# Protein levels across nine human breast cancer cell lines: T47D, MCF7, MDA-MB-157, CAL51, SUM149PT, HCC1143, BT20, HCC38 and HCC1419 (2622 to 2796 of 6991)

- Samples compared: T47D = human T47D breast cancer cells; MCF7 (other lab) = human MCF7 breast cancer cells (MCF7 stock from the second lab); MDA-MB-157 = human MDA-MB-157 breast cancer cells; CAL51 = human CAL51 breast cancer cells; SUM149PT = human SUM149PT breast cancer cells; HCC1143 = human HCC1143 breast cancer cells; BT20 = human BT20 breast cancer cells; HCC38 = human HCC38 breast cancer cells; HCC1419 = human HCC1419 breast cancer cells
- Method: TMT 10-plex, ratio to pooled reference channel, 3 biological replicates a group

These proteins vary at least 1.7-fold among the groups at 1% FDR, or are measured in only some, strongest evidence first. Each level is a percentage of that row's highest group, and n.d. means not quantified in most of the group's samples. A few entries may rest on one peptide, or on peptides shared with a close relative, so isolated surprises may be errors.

symbol,T47D,MCF7 (other lab),MDA-MB-157,CAL51,SUM149PT,HCC1143,BT20,HCC38,HCC1419
PHYH,78,44,100,34,50,85,39,71,55
SH3RF1,49,48,56,41,82,64,100,62,85
GCLM,32,35,44,53,71,52,100,100,49
PRKAR1A,44,53,100,47,41,49,43,69,52
MISP,53,69,31,50,31,77,100,59,77
AURKB,47,58,56,72,100,69,65,60,35
NMI,55,51,100,40,96,58,90,93,52
IL1RAP,56,41,100,51,59,68,49,89,34
FNDC3A,42,52,42,68,49,45,72,100,55
ATP13A3,100,41,54,50,55,53,66,49,71
NMRK1,100,59,85,29,83,57,59,54,65
SAAL1,72,60,68,98,88,60,100,63,39
ULK1,75,100,58,42,40,71,56,44,98
VGF,24,100,87,38,35,39,31,28,36
HMGN2,59,100,77,81,81,66,51,42,45
SRPRA,97,59,64,50,100,62,91,45,42
SMOC1,24,25,26,24,55,100,31,33,31
DLG3,66,88,32,64,90,53,68,54,100
IGFBP6,22,23,32,23,68,40,26,100,21
LDAH,65,57,61,63,39,49,45,45,100
EVI5,41,43,100,83,68,54,44,69,69
RTCA,37,47,79,50,86,57,66,100,86
WIPI1,100,42,59,32,53,49,41,35,72
DDX19A,56,52,44,63,57,38,100,50,42
PFAS,46,49,56,100,50,54,51,44,41
MBD4,48,100,47,50,68,53,71,67,40
SENP7,82,87,61,100,67,71,47,41,63
ANKRD44,64,75,100,36,43,72,66,69,59
FBXO44,44,48,93,45,100,37,44,56,41
JAG2,39,38,39,26,34,100,43,42,29
CYP7B1,18,18,34,19,31,100,18,62,13
ZNF281,54,52,55,100,64,63,61,46,41
GARRE1,38,43,67,65,50,100,56,63,51
NDUFB11,100,67,57,56,65,47,42,41,68
NSUN2,67,56,56,41,51,72,85,100,69
ST3GAL1,52,81,33,29,38,44,80,31,100
TMOD2,59,45,100,28,78,77,40,47,38
NFKB1,41,58,48,57,100,49,79,62,55
KLC4,70,56,77,40,56,66,48,42,100
ABCC11,100,25,32,25,20,21,21,21,59
DAG1,81,62,43,100,48,89,57,52,49
GNS,100,59,62,47,41,48,50,58,99
CYP51A1,35,70,50,56,100,50,35,49,34
BAD,75,45,55,40,55,58,38,46,100
TCF12,45,38,57,100,36,66,41,77,42
DNAAF5,85,91,59,100,42,40,60,52,60
PLPP2,52,58,77,34,48,70,61,100,87
ADGRE5,54,37,54,33,84,100,75,100,38
GATA2,54,89,45,64,30,32,100,74,84
SULT2B1,67,100,36,38,27,38,76,36,79
GUSB,100,81,74,42,55,62,58,57,98
MED16,100,95,40,94,92,88,84,86,95
IFRD1,36,47,73,100,63,40,77,50,46
USP10,73,80,42,65,63,56,100,75,50
ARMC9,52,86,100,96,49,48,41,58,78
PIP4K2A,38,100,69,53,50,58,68,54,41
PCGF5,82,60,57,100,68,61,32,48,21
FBXO38,100,62,72,55,77,59,53,40,60
NSFL1C,58,41,52,43,57,56,66,100,61
CDKN1B,44,82,27,100,29,35,32,43,88
DEF6,100,57,40,66,55,98,60,57,90
FKBP2,38,43,47,41,52,35,39,49,100
DGKA,100,46,61,44,64,76,51,56,35
ZZEF1,56,70,77,57,56,54,69,41,100
PCBD1,43,56,32,100,38,42,50,46,36
FAM118A,54,56,32,54,34,77,53,100,37
SLC25A4,47,52,39,84,82,54,57,45,100
HSDL1,89,100,33,48,65,31,44,30,50
NOP9,38,98,46,77,100,72,55,64,47
CENPE,44,47,77,70,70,60,62,100,41
ZNF217,41,100,50,58,51,52,57,46,67
TRMT2B,36,100,44,42,60,48,62,56,61
PHF6,43,50,51,57,73,57,100,52,40
TACC1,80,43,100,51,71,59,76,91,58
RAB2A,52,47,100,42,43,59,44,43,57
ELOVL6,34,100,27,40,55,36,74,40,76
DCTD,54,36,62,42,100,44,73,91,41
COMTD1,100,44,42,39,34,35,43,40,50
USP5,43,62,46,54,51,51,91,63,100
PPFIA1,48,61,41,50,52,100,45,57,61
HAAO,33,27,100,98,46,43,30,88,27
OLA1,42,48,57,49,66,68,100,66,46
KTN1,90,42,69,56,63,82,52,100,56
AK3,57,65,51,45,63,41,53,100,42
WDR47,39,52,62,54,55,52,100,88,64
FAHD1,85,60,56,39,48,47,48,64,100
SPTBN1,42,52,100,74,73,77,78,69,54
CDCP1,54,33,35,34,83,100,91,81,49
ZNF66,38,64,59,27,20,25,100,42,20
SMAD3,32,66,100,54,71,72,75,51,36
ADCY6,100,38,44,58,39,37,48,38,78
TYK2,52,74,100,66,52,67,50,41,59
HOOK2,63,86,48,41,53,64,71,61,100
FAM171A1,30,33,100,42,70,63,37,72,38
SH2D5,21,28,100,35,37,45,42,45,32
MLKL,69,43,37,38,72,57,90,100,51
TECPR2,64,65,68,59,39,50,34,52,100
MZB1,27,23,20,20,21,24,26,25,100
DYNLL2,63,100,40,40,47,57,47,55,55
PCDHGC3,43,39,100,34,47,46,32,50,31
ZNF618,36,77,98,100,91,56,81,67,53
MLF1,78,52,69,36,47,100,45,73,65
ALG2,40,63,100,51,75,51,92,64,62
ZFAND5,36,40,68,100,74,69,49,51,40
SIRPA,22,20,45,42,53,32,35,100,27
PRIM2,96,83,74,100,94,65,48,63,44
EXOC6,100,85,47,78,46,70,41,60,76
PMM2,70,66,64,53,48,40,49,47,100
LYRM7,100,51,61,63,43,42,40,54,53
ACOT11,28,35,33,30,100,34,69,51,49
SLC17A5,31,29,41,100,36,50,24,36,56
PACSIN2,48,42,58,46,50,77,70,72,100
UXS1,39,60,49,57,54,43,100,68,45
STX2,40,49,87,94,42,100,39,50,50
CERS2,74,100,52,42,53,43,39,50,65
SNX11,45,48,36,39,37,45,46,42,100
ZCCHC3,42,49,62,95,34,45,30,100,56
ZMYM1,59,63,74,87,100,72,73,54,41
TBL1XR1,100,42,50,39,95,61,74,65,54
SLC25A29,59,100,73,55,54,41,36,44,64
CCDC82,36,34,67,86,100,91,79,78,36
RPGRIP1L,71,36,75,86,62,76,84,100,71
ST3GAL2,28,20,100,36,34,42,31,28,26
MEIOC,22,23,38,30,24,99,23,100,26
TBC1D10A,48,56,66,38,53,55,44,48,100
UGP2,43,51,68,98,67,100,81,63,53
PKN3,37,34,28,93,53,50,100,50,39
ROCK2,43,54,100,58,59,88,67,93,75
HIBADH,100,70,57,42,37,42,53,39,100
RAB43,37,54,60,46,63,60,100,48,67
TMEM135,62,28,32,28,34,30,36,39,100
MAP9,60,44,55,42,63,44,100,50,72
XDH,22,24,23,22,100,55,54,34,32
AP3M2,37,39,53,52,46,46,59,58,100
FAH,81,44,68,43,60,48,66,61,100
NSD2,54,67,43,87,100,49,71,53,45
MRTFA,53,46,79,100,58,64,75,58,42
PLD3,66,88,67,100,58,71,38,65,74
JPH2,63,24,91,30,74,56,100,45,43
AGL,66,42,45,48,42,55,65,100,90
DAB2IP,100,36,45,45,39,30,29,39,37
BLTP3A,88,57,51,76,65,56,71,42,100
ARRDC1,61,61,33,41,55,50,68,39,100
PDXK,40,60,47,100,49,83,55,38,56
NOP2,44,76,53,92,100,73,98,85,57
MAPDA,100,38,61,37,48,55,68,38,66
TSPAN9,34,31,100,57,65,82,75,76,65
LIAS,57,54,57,78,58,71,40,92,100
SULT1A1,57,27,28,24,20,29,100,39,45
ALG3,100,53,39,73,75,39,52,30,64
GAPDH,42,76,46,68,79,64,100,85,89
DNAJA2,48,54,42,60,61,53,100,76,60
CTIF,51,36,67,55,100,92,80,58,55
NAXE,100,49,60,41,62,57,60,64,54
FHIP1A,48,39,36,47,87,50,100,59,63
NOCT,53,51,70,51,33,51,69,81,100
CRYZ,87,53,85,88,68,70,43,92,100
RMDN2,65,45,87,53,100,51,67,55,35
LZTFL1,100,36,37,50,43,57,50,41,67
ATRX,58,86,100,44,76,65,45,58,50
PHF10,81,87,62,100,76,47,55,43,70
ACACB,22,37,25,29,32,29,31,36,100
GRHL1,78,77,35,40,80,65,99,47,100
GALNT18,58,39,58,31,76,76,100,69,53
NELFA,80,80,42,71,70,52,100,58,72
SCRN2,100,48,40,37,34,47,42,53,43
XPC,99,100,57,79,46,59,67,42,58
SHOC2,100,51,51,50,37,43,36,42,57
GFM2,60,66,57,55,41,50,60,63,100
ILK,49,41,76,72,57,100,78,59,48
ALG11,62,44,39,69,56,57,100,68,58
HSD17B4,91,85,56,65,55,37,32,77,100
SPR,69,100,57,54,60,44,56,42,68
CDKN1C,28,37,100,37,35,71,33,35,24
RNPEP,92,55,66,44,63,47,76,51,100